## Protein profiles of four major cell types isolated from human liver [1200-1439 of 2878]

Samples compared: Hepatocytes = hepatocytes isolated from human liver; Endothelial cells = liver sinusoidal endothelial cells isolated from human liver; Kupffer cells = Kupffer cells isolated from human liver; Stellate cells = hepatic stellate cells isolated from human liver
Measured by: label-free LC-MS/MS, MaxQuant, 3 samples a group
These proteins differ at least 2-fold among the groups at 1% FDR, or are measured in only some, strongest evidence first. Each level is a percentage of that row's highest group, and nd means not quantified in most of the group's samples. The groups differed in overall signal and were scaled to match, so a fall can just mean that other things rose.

MDH2	Hepatocytes = 100, Endothelial cells = 13, Kupffer cells = 36, Stellate cells = 19
PGRMC2	Hepatocytes = 100, Endothelial cells = 15, Kupffer cells = 14, Stellate cells = 48
APOOL	Hepatocytes = 100, Endothelial cells = 8, Kupffer cells = 46, Stellate cells = 21
C19orf12	Hepatocytes = 100, Endothelial cells = nd, Kupffer cells = 4, Stellate cells = nd
NUDCD1	Hepatocytes = 7, Endothelial cells = 100, Kupffer cells = 27, Stellate cells = 47
GTF2A2	Hepatocytes = 6, Endothelial cells = 100, Kupffer cells = 47, Stellate cells = nd
ERGIC1	Hepatocytes = 100, Endothelial cells = 15, Kupffer cells = 14, Stellate cells = 58
WWOX	Hepatocytes = 100, Endothelial cells = 4, Kupffer cells = nd, Stellate cells = 10
FCGR2A/FCGR2C	Hepatocytes = nd, Endothelial cells = 5, Kupffer cells = 100, Stellate cells = nd
ADSS2	Hepatocytes = 6, Endothelial cells = 100, Kupffer cells = 76, Stellate cells = 27
SRPRA	Hepatocytes = 100, Endothelial cells = 25, Kupffer cells = 12, Stellate cells = 25
SKIC2	Hepatocytes = 28, Endothelial cells = 93, Kupffer cells = 12, Stellate cells = 100
FAM210B	Hepatocytes = 100, Endothelial cells = nd, Kupffer cells = nd, Stellate cells = 6
SCARB1	Hepatocytes = 100, Endothelial cells = 24, Kupffer cells = 5, Stellate cells = 13
UFSP2	Hepatocytes = 100, Endothelial cells = 12, Kupffer cells = 61, Stellate cells = 48
EMILIN2	Hepatocytes = nd, Endothelial cells = 3, Kupffer cells = 100, Stellate cells = nd
SND1	Hepatocytes = 100, Endothelial cells = 34, Kupffer cells = 14, Stellate cells = 48
ACSF2	Hepatocytes = 100, Endothelial cells = nd, Kupffer cells = 54, Stellate cells = 8
BCL2L1	Hepatocytes = 9, Endothelial cells = 100, Kupffer cells = 46, Stellate cells = 18
VPS13A	Hepatocytes = 100, Endothelial cells = 5, Kupffer cells = 23, Stellate cells = 15
UBA6	Hepatocytes = 6, Endothelial cells = 46, Kupffer cells = 100, Stellate cells = 54
FES	Hepatocytes = nd, Endothelial cells = 4, Kupffer cells = 100, Stellate cells = 4
UTP20	Hepatocytes = 7, Endothelial cells = 100, Kupffer cells = 32, Stellate cells = 46
INPP5D	Hepatocytes = nd, Endothelial cells = 8, Kupffer cells = 100, Stellate cells = 7
TPP1	Hepatocytes = 100, Endothelial cells = 14, Kupffer cells = 40, Stellate cells = 12
ETHE1	Hepatocytes = 100, Endothelial cells = 15, Kupffer cells = 64, Stellate cells = 25
ABCF2	Hepatocytes = 6, Endothelial cells = 100, Kupffer cells = 18, Stellate cells = 46
ILVBL	Hepatocytes = 100, Endothelial cells = 9, Kupffer cells = 10, Stellate cells = 17
IFIH1	Hepatocytes = 18, Endothelial cells = 6, Kupffer cells = 100, Stellate cells = nd
THEM6	Hepatocytes = 100, Endothelial cells = 9, Kupffer cells = 5, Stellate cells = 10
PRKRA	Hepatocytes = nd, Endothelial cells = 47, Kupffer cells = 7, Stellate cells = 100
MSN	Hepatocytes = 16, Endothelial cells = 70, Kupffer cells = 100, Stellate cells = 74
ABCB6	Hepatocytes = 100, Endothelial cells = 11, Kupffer cells = 6, Stellate cells = 44
EXOC2	Hepatocytes = 7, Endothelial cells = 76, Kupffer cells = 56, Stellate cells = 100
TFAM	Hepatocytes = 100, Endothelial cells = 19, Kupffer cells = 88, Stellate cells = 11
FBN1	Hepatocytes = nd, Endothelial cells = 21, Kupffer cells = 5, Stellate cells = 100
B3GALT6	Hepatocytes = 21, Endothelial cells = 71, Kupffer cells = 4, Stellate cells = 100
UQCRFS1/UQCRFS1P1	Hepatocytes = 100, Endothelial cells = 15, Kupffer cells = 47, Stellate cells = 12
UACA	Hepatocytes = nd, Endothelial cells = 84, Kupffer cells = 9, Stellate cells = 100
MYCT1	Hepatocytes = nd, Endothelial cells = 100, Kupffer cells = 6, Stellate cells = nd
FXYD1	Hepatocytes = 100, Endothelial cells = nd, Kupffer cells = 10, Stellate cells = nd
RBM47	Hepatocytes = 100, Endothelial cells = nd, Kupffer cells = 22, Stellate cells = 4
DYSF	Hepatocytes = 19, Endothelial cells = 99, Kupffer cells = 100, Stellate cells = 10
TOMM70	Hepatocytes = 100, Endothelial cells = 14, Kupffer cells = 27, Stellate cells = 22
DERL1	Hepatocytes = 100, Endothelial cells = 26, Kupffer cells = 9, Stellate cells = 36
NINJ1	Hepatocytes = nd, Endothelial cells = 4, Kupffer cells = 100, Stellate cells = 9
EMB	Hepatocytes = nd, Endothelial cells = nd, Kupffer cells = 100, Stellate cells = 6
FXR2	Hepatocytes = 20, Endothelial cells = 64, Kupffer cells = 6, Stellate cells = 100
CFL1	Hepatocytes = 16, Endothelial cells = 62, Kupffer cells = 100, Stellate cells = 68
GLIPR2	Hepatocytes = nd, Endothelial cells = 6, Kupffer cells = 100, Stellate cells = 9
HSPE1-MOB4	Hepatocytes = 100, Endothelial cells = 15, Kupffer cells = 33, Stellate cells = 19
TRAP1	Hepatocytes = 100, Endothelial cells = 13, Kupffer cells = 19, Stellate cells = 16
MFSD3	Hepatocytes = 100, Endothelial cells = 6, Kupffer cells = 7, Stellate cells = nd
CALU	Hepatocytes = 14, Endothelial cells = 33, Kupffer cells = 17, Stellate cells = 100
RHOC	Hepatocytes = 19, Endothelial cells = 100, Kupffer cells = 5, Stellate cells = 100
ANO10	Hepatocytes = 100, Endothelial cells = 15, Kupffer cells = 12, Stellate cells = 40
RREB1	Hepatocytes = 39, Endothelial cells = 4, Kupffer cells = 100, Stellate cells = nd
PRKAB2	Hepatocytes = 100, Endothelial cells = nd, Kupffer cells = 14, Stellate cells = 7
PARP14	Hepatocytes = 9, Endothelial cells = 11, Kupffer cells = 100, Stellate cells = 5
SEC24A	Hepatocytes = 100, Endothelial cells = 28, Kupffer cells = 10, Stellate cells = 18
CRLF3	Hepatocytes = nd, Endothelial cells = 22, Kupffer cells = 100, Stellate cells = 8
NDUFA12	Hepatocytes = 100, Endothelial cells = 23, Kupffer cells = 26, Stellate cells = 13
GFER	Hepatocytes = 100, Endothelial cells = 18, Kupffer cells = 56, Stellate cells = 7
NDUFV1	Hepatocytes = 100, Endothelial cells = 13, Kupffer cells = 20, Stellate cells = 14
TMEM208	Hepatocytes = 100, Endothelial cells = 19, Kupffer cells = 7, Stellate cells = 42
VARS2	Hepatocytes = 100, Endothelial cells = 15, Kupffer cells = 12, Stellate cells = 6
SGSH	Hepatocytes = 8, Endothelial cells = 75, Kupffer cells = 100, Stellate cells = 84
BACC1	Hepatocytes = 11, Endothelial cells = 33, Kupffer cells = 100, Stellate cells = 10
DOCK7	Hepatocytes = 19, Endothelial cells = 24, Kupffer cells = 9, Stellate cells = 100
CEMIP2	Hepatocytes = 7, Endothelial cells = 84, Kupffer cells = 100, Stellate cells = 75
COL16A1	Hepatocytes = nd, Endothelial cells = 9, Kupffer cells = nd, Stellate cells = 100
PHB2	Hepatocytes = 100, Endothelial cells = 18, Kupffer cells = 38, Stellate cells = 22
COX5A	Hepatocytes = 92, Endothelial cells = 12, Kupffer cells = 100, Stellate cells = 22
SLC38A3	Hepatocytes = 100, Endothelial cells = nd, Kupffer cells = 7, Stellate cells = nd
FBLN2	Hepatocytes = nd, Endothelial cells = 5, Kupffer cells = nd, Stellate cells = 100
VPS26A	Hepatocytes = 11, Endothelial cells = 94, Kupffer cells = 100, Stellate cells = 97
CD14	Hepatocytes = 15, Endothelial cells = nd, Kupffer cells = 100, Stellate cells = 6
BSDC1	Hepatocytes = 100, Endothelial cells = 52, Kupffer cells = 6, Stellate cells = nd
SVEP1	Hepatocytes = nd, Endothelial cells = nd, Kupffer cells = 5, Stellate cells = 100
CLDN1	Hepatocytes = 100, Endothelial cells = nd, Kupffer cells = 7, Stellate cells = 4
MCM6	Hepatocytes = nd, Endothelial cells = 100, Kupffer cells = 16, Stellate cells = 4
ARL8B	Hepatocytes = 24, Endothelial cells = 10, Kupffer cells = 100, Stellate cells = 47
DHRS7B	Hepatocytes = 100, Endothelial cells = 10, Kupffer cells = 53, Stellate cells = 62
SPAG9	Hepatocytes = 12, Endothelial cells = 85, Kupffer cells = 17, Stellate cells = 100
RNF5	Hepatocytes = 100, Endothelial cells = 7, Kupffer cells = 16, Stellate cells = 18
LMAN2	Hepatocytes = 100, Endothelial cells = 15, Kupffer cells = 37, Stellate cells = 29
WFS1	Hepatocytes = 86, Endothelial cells = 100, Kupffer cells = 4, Stellate cells = 85
MYO7A	Hepatocytes = 100, Endothelial cells = nd, Kupffer cells = 6, Stellate cells = nd
SDC2	Hepatocytes = 17, Endothelial cells = 6, Kupffer cells = nd, Stellate cells = 100
ABHD10	Hepatocytes = 100, Endothelial cells = 10, Kupffer cells = 28, Stellate cells = 8
TBC1D23	Hepatocytes = 23, Endothelial cells = 100, Kupffer cells = 5, Stellate cells = 33
ANKH	Hepatocytes = nd, Endothelial cells = 5, Kupffer cells = nd, Stellate cells = 100
HACD3	Hepatocytes = 100, Endothelial cells = 13, Kupffer cells = 24, Stellate cells = 30
SEC24D	Hepatocytes = 98, Endothelial cells = 64, Kupffer cells = 14, Stellate cells = 100
ATP5F1C	Hepatocytes = 100, Endothelial cells = 17, Kupffer cells = 42, Stellate cells = 21
RPL10/RPL10L	Hepatocytes = 100, Endothelial cells = 74, Kupffer cells = 14, Stellate cells = 49
CACNA2D1	Hepatocytes = nd, Endothelial cells = 6, Kupffer cells = nd, Stellate cells = 100
ATP5PB	Hepatocytes = 100, Endothelial cells = 13, Kupffer cells = 42, Stellate cells = 20
SLC9B2	Hepatocytes = 100, Endothelial cells = 8, Kupffer cells = 6, Stellate cells = 23
SERBP1	Hepatocytes = 64, Endothelial cells = 100, Kupffer cells = 15, Stellate cells = 43
TRIOBP	Hepatocytes = 8, Endothelial cells = 63, Kupffer cells = 13, Stellate cells = 100
ATP6V1G1	Hepatocytes = 12, Endothelial cells = 27, Kupffer cells = 100, Stellate cells = 61
EIF4G3	Hepatocytes = nd, Endothelial cells = 87, Kupffer cells = 10, Stellate cells = 100
SHROOM1	Hepatocytes = 100, Endothelial cells = 6, Kupffer cells = nd, Stellate cells = nd
NME4	Hepatocytes = 6, Endothelial cells = 90, Kupffer cells = nd, Stellate cells = 100
UGT2B10	Hepatocytes = 100, Endothelial cells = nd, Kupffer cells = 8, Stellate cells = nd
ATP6V1A	Hepatocytes = 15, Endothelial cells = 43, Kupffer cells = 72, Stellate cells = 100
HPRT1	Hepatocytes = 8, Endothelial cells = 66, Kupffer cells = 100, Stellate cells = 27
COL6A2	Hepatocytes = 5, Endothelial cells = 34, Kupffer cells = 7, Stellate cells = 100
OXNAD1	Hepatocytes = 100, Endothelial cells = nd, Kupffer cells = 7, Stellate cells = 8
C2	Hepatocytes = 100, Endothelial cells = nd, Kupffer cells = 16, Stellate cells = 4
GNS	Hepatocytes = 10, Endothelial cells = 40, Kupffer cells = 95, Stellate cells = 100
MT-CO2	Hepatocytes = 100, Endothelial cells = 19, Kupffer cells = 40, Stellate cells = 15
ANXA4	Hepatocytes = 100, Endothelial cells = 14, Kupffer cells = 73, Stellate cells = 45
PPFIA1	Hepatocytes = 20, Endothelial cells = 40, Kupffer cells = 7, Stellate cells = 100
TMEM175	Hepatocytes = 100, Endothelial cells = 10, Kupffer cells = 42, Stellate cells = 42
EPHB4	Hepatocytes = 5, Endothelial cells = 100, Kupffer cells = nd, Stellate cells = 10
VPS13C	Hepatocytes = 10, Endothelial cells = 35, Kupffer cells = 100, Stellate cells = 44
CKAP4	Hepatocytes = 25, Endothelial cells = 38, Kupffer cells = 13, Stellate cells = 100
UCK2	Hepatocytes = 8, Endothelial cells = 100, Kupffer cells = 6, Stellate cells = 30
AHNAK	Hepatocytes = 16, Endothelial cells = 80, Kupffer cells = 51, Stellate cells = 100
HSPB8	Hepatocytes = nd, Endothelial cells = 9, Kupffer cells = nd, Stellate cells = 100
ALAS1	Hepatocytes = 100, Endothelial cells = 8, Kupffer cells = nd, Stellate cells = 3
SAR1B	Hepatocytes = 100, Endothelial cells = 13, Kupffer cells = 12, Stellate cells = 16
STUB1	Hepatocytes = 27, Endothelial cells = 70, Kupffer cells = 10, Stellate cells = 100
NAMPT	Hepatocytes = 100, Endothelial cells = 53, Kupffer cells = 45, Stellate cells = 14
GLG1	Hepatocytes = 13, Endothelial cells = 53, Kupffer cells = 58, Stellate cells = 100
CYC1	Hepatocytes = 100, Endothelial cells = 19, Kupffer cells = 41, Stellate cells = 13
ME1	Hepatocytes = 8, Endothelial cells = 78, Kupffer cells = 17, Stellate cells = 100
ALG5	Hepatocytes = 100, Endothelial cells = 12, Kupffer cells = 42, Stellate cells = 39
ACSS2	Hepatocytes = 100, Endothelial cells = 19, Kupffer cells = 17, Stellate cells = 11
DOCK1	Hepatocytes = 13, Endothelial cells = 100, Kupffer cells = 6, Stellate cells = 41
ABCB8	Hepatocytes = 100, Endothelial cells = 11, Kupffer cells = 10, Stellate cells = 15
TECR	Hepatocytes = 100, Endothelial cells = 12, Kupffer cells = 33, Stellate cells = 18
MARK2	Hepatocytes = 11, Endothelial cells = 55, Kupffer cells = 100, Stellate cells = 65
TARS2	Hepatocytes = 100, Endothelial cells = 10, Kupffer cells = 13, Stellate cells = 9
CTNNB1	Hepatocytes = 100, Endothelial cells = 36, Kupffer cells = 14, Stellate cells = 63
NOP53	Hepatocytes = 33, Endothelial cells = 90, Kupffer cells = 7, Stellate cells = 100
KNG1	Hepatocytes = 100, Endothelial cells = nd, Kupffer cells = 7, Stellate cells = nd
SYNE3	Hepatocytes = 10, Endothelial cells = 40, Kupffer cells = 100, Stellate cells = 11
HSPA9	Hepatocytes = 100, Endothelial cells = 17, Kupffer cells = 35, Stellate cells = 27
CMTM8	Hepatocytes = 100, Endothelial cells = nd, Kupffer cells = 24, Stellate cells = 5
VPS33A	Hepatocytes = 11, Endothelial cells = 64, Kupffer cells = 100, Stellate cells = 50
NDUFS2	Hepatocytes = 100, Endothelial cells = 15, Kupffer cells = 55, Stellate cells = 22
NDUFS8	Hepatocytes = 100, Endothelial cells = 25, Kupffer cells = 23, Stellate cells = 12
H3-7	Hepatocytes = 60, Endothelial cells = 15, Kupffer cells = 100, Stellate cells = 21
TXN2	Hepatocytes = 58, Endothelial cells = 11, Kupffer cells = 100, Stellate cells = 22
ANKRD44	Hepatocytes = 4, Endothelial cells = nd, Kupffer cells = 100, Stellate cells = 13
ATPAF1	Hepatocytes = 100, Endothelial cells = 16, Kupffer cells = 10, Stellate cells = 5
CHST14	Hepatocytes = 8, Endothelial cells = 56, Kupffer cells = 9, Stellate cells = 100
LAP3	Hepatocytes = 100, Endothelial cells = 15, Kupffer cells = 46, Stellate cells = 13
MYL12B	Hepatocytes = 17, Endothelial cells = 24, Kupffer cells = 16, Stellate cells = 100
GAA	Hepatocytes = 100, Endothelial cells = 7, Kupffer cells = 44, Stellate cells = 16
PON2	Hepatocytes = 100, Endothelial cells = 25, Kupffer cells = 9, Stellate cells = 38
ABHD16A	Hepatocytes = 100, Endothelial cells = 15, Kupffer cells = 46, Stellate cells = 22
ITGB1	Hepatocytes = 16, Endothelial cells = 41, Kupffer cells = 12, Stellate cells = 100
PHYKPL	Hepatocytes = 100, Endothelial cells = 6, Kupffer cells = 10, Stellate cells = nd
NFATC2	Hepatocytes = 5, Endothelial cells = nd, Kupffer cells = 100, Stellate cells = nd
LOX	Hepatocytes = nd, Endothelial cells = 13, Kupffer cells = nd, Stellate cells = 100
KDELR1	Hepatocytes = 60, Endothelial cells = 41, Kupffer cells = 9, Stellate cells = 100
MCFD2	Hepatocytes = 100, Endothelial cells = 13, Kupffer cells = nd, Stellate cells = 19
MST1	Hepatocytes = 100, Endothelial cells = nd, Kupffer cells = 12, Stellate cells = nd
SOWAHC	Hepatocytes = 100, Endothelial cells = 4, Kupffer cells = nd, Stellate cells = 18
ENDOD1	Hepatocytes = 6, Endothelial cells = 47, Kupffer cells = 19, Stellate cells = 100
SLC7A2	Hepatocytes = 100, Endothelial cells = 8, Kupffer cells = 5, Stellate cells = 7
SLC46A1	Hepatocytes = 80, Endothelial cells = 6, Kupffer cells = 100, Stellate cells = nd
NDUFA3	Hepatocytes = 40, Endothelial cells = 6, Kupffer cells = 100, Stellate cells = 56
TRIM14	Hepatocytes = 55, Endothelial cells = 9, Kupffer cells = 100, Stellate cells = nd
ARHGAP25	Hepatocytes = nd, Endothelial cells = 9, Kupffer cells = 100, Stellate cells = 9
CTSC	Hepatocytes = 8, Endothelial cells = 19, Kupffer cells = 100, Stellate cells = 13
SERPINA11	Hepatocytes = 100, Endothelial cells = nd, Kupffer cells = 7, Stellate cells = nd
MSH6	Hepatocytes = 5, Endothelial cells = 100, Kupffer cells = 8, Stellate cells = 21
TCAF2	Hepatocytes = nd, Endothelial cells = 100, Kupffer cells = nd, Stellate cells = 7
MDC1	Hepatocytes = 12, Endothelial cells = 52, Kupffer cells = 100, Stellate cells = 5
PHGDH	Hepatocytes = 100, Endothelial cells = 10, Kupffer cells = 8, Stellate cells = 36
PRPF38B	Hepatocytes = 7, Endothelial cells = 29, Kupffer cells = 100, Stellate cells = 28
TMEM263	Hepatocytes = 7, Endothelial cells = 44, Kupffer cells = nd, Stellate cells = 100
EEF2K	Hepatocytes = 8, Endothelial cells = 100, Kupffer cells = nd, Stellate cells = 8
NSUN7	Hepatocytes = 100, Endothelial cells = 7, Kupffer cells = nd, Stellate cells = nd
HOOK2	Hepatocytes = 100, Endothelial cells = nd, Kupffer cells = nd, Stellate cells = 6
PPP1R13L	Hepatocytes = 8, Endothelial cells = 80, Kupffer cells = nd, Stellate cells = 100
TMED5	Hepatocytes = 100, Endothelial cells = 13, Kupffer cells = 27, Stellate cells = 28
ADGRF5	Hepatocytes = 6, Endothelial cells = 100, Kupffer cells = nd, Stellate cells = nd
TACO1	Hepatocytes = 100, Endothelial cells = 11, Kupffer cells = 18, Stellate cells = 17
LPP	Hepatocytes = 60, Endothelial cells = 76, Kupffer cells = 14, Stellate cells = 100
RMDN3	Hepatocytes = 100, Endothelial cells = 12, Kupffer cells = 20, Stellate cells = 25
SEC11C	Hepatocytes = 100, Endothelial cells = 10, Kupffer cells = 23, Stellate cells = 19
RUSF1	Hepatocytes = 100, Endothelial cells = 7, Kupffer cells = 19, Stellate cells = 33
EIF4G1	Hepatocytes = 100, Endothelial cells = 82, Kupffer cells = 15, Stellate cells = 88
MMS19	Hepatocytes = 11, Endothelial cells = 100, Kupffer cells = 13, Stellate cells = 68
SLC4A7	Hepatocytes = nd, Endothelial cells = 34, Kupffer cells = 6, Stellate cells = 100
CYP1B1	Hepatocytes = nd, Endothelial cells = 17, Kupffer cells = 5, Stellate cells = 100
EXOC5	Hepatocytes = 12, Endothelial cells = 99, Kupffer cells = 73, Stellate cells = 100
HPGD	Hepatocytes = 100, Endothelial cells = nd, Kupffer cells = 8, Stellate cells = nd
ZC3H3	Hepatocytes = nd, Endothelial cells = 6, Kupffer cells = 7, Stellate cells = 100
TCTA	Hepatocytes = 100, Endothelial cells = 7, Kupffer cells = nd, Stellate cells = 32
DMAC2L	Hepatocytes = 100, Endothelial cells = 8, Kupffer cells = 48, Stellate cells = 7
ITPRID2	Hepatocytes = 100, Endothelial cells = 68, Kupffer cells = 12, Stellate cells = 22
ARID1A	Hepatocytes = 33, Endothelial cells = 36, Kupffer cells = 100, Stellate cells = 7
SLC7A5	Hepatocytes = nd, Endothelial cells = 56, Kupffer cells = 5, Stellate cells = 100
NEK7	Hepatocytes = 11, Endothelial cells = 21, Kupffer cells = 22, Stellate cells = 100
MINK1	Hepatocytes = 9, Endothelial cells = 56, Kupffer cells = 6, Stellate cells = 100
ZEB2	Hepatocytes = nd, Endothelial cells = nd, Kupffer cells = 100, Stellate cells = 6
NDUFB11	Hepatocytes = 100, Endothelial cells = 11, Kupffer cells = 40, Stellate cells = 17
PPP3CA	Hepatocytes = 12, Endothelial cells = 83, Kupffer cells = 85, Stellate cells = 100
PSMG2	Hepatocytes = 9, Endothelial cells = 100, Kupffer cells = 4, Stellate cells = 50
LEMD3	Hepatocytes = 11, Endothelial cells = 42, Kupffer cells = 97, Stellate cells = 100
TXNDC5	Hepatocytes = 100, Endothelial cells = 65, Kupffer cells = 17, Stellate cells = 69
ATP5PD	Hepatocytes = 100, Endothelial cells = 13, Kupffer cells = 57, Stellate cells = 19
ABCB7	Hepatocytes = 100, Endothelial cells = 9, Kupffer cells = 43, Stellate cells = 7
BCS1L	Hepatocytes = 100, Endothelial cells = 26, Kupffer cells = 12, Stellate cells = 17
MPDZ	Hepatocytes = 100, Endothelial cells = 27, Kupffer cells = nd, Stellate cells = 12
ERG	Hepatocytes = nd, Endothelial cells = 100, Kupffer cells = 4, Stellate cells = nd
NR3C1	Hepatocytes = 18, Endothelial cells = 4, Kupffer cells = 100, Stellate cells = 35
MYH14	Hepatocytes = 100, Endothelial cells = 16, Kupffer cells = 37, Stellate cells = 88
UBE2O	Hepatocytes = 9, Endothelial cells = 100, Kupffer cells = 22, Stellate cells = 50
PCYOX1	Hepatocytes = 100, Endothelial cells = 11, Kupffer cells = 27, Stellate cells = 27
DNAJC13	Hepatocytes = 16, Endothelial cells = 41, Kupffer cells = 100, Stellate cells = 56
SRPRB	Hepatocytes = 100, Endothelial cells = 21, Kupffer cells = 17, Stellate cells = 34
AP3M1	Hepatocytes = 13, Endothelial cells = 57, Kupffer cells = 60, Stellate cells = 100
C8G	Hepatocytes = 100, Endothelial cells = nd, Kupffer cells = 8, Stellate cells = nd
CD47	Hepatocytes = 10, Endothelial cells = 33, Kupffer cells = 100, Stellate cells = 45
PHB1	Hepatocytes = 100, Endothelial cells = 20, Kupffer cells = 28, Stellate cells = 25
ARF6	Hepatocytes = 100, Endothelial cells = 12, Kupffer cells = 25, Stellate cells = 7
POLR1A	Hepatocytes = 7, Endothelial cells = 100, Kupffer cells = 20, Stellate cells = 31
MRPL46	Hepatocytes = 100, Endothelial cells = 22, Kupffer cells = 20, Stellate cells = 11
ATAD3B	Hepatocytes = 39, Endothelial cells = 100, Kupffer cells = 6, Stellate cells = 32
PDGFRB	Hepatocytes = nd, Endothelial cells = 7, Kupffer cells = nd, Stellate cells = 100
DGAT1	Hepatocytes = 100, Endothelial cells = 14, Kupffer cells = 15, Stellate cells = 15
FABP5	Hepatocytes = 11, Endothelial cells = 100, Kupffer cells = 78, Stellate cells = 24
PRAF2	Hepatocytes = 22, Endothelial cells = 59, Kupffer cells = 9, Stellate cells = 100
MED23	Hepatocytes = 7, Endothelial cells = 45, Kupffer cells = 100, Stellate cells = 33
DPP4	Hepatocytes = 36, Endothelial cells = 8, Kupffer cells = 8, Stellate cells = 100
MICAL2	Hepatocytes = nd, Endothelial cells = 13, Kupffer cells = nd, Stellate cells = 100
PDS5B	Hepatocytes = 14, Endothelial cells = 30, Kupffer cells = 100, Stellate cells = 13
NASP	Hepatocytes = 13, Endothelial cells = 100, Kupffer cells = 60, Stellate cells = 19
NDUFA5	Hepatocytes = 100, Endothelial cells = 9, Kupffer cells = 85, Stellate cells = 9
CARHSP1	Hepatocytes = 100, Endothelial cells = 45, Kupffer cells = 11, Stellate cells = 28
KANK1	Hepatocytes = 100, Endothelial cells = 5, Kupffer cells = nd, Stellate cells = 13
GLT8D1	Hepatocytes = 30, Endothelial cells = 93, Kupffer cells = 8, Stellate cells = 100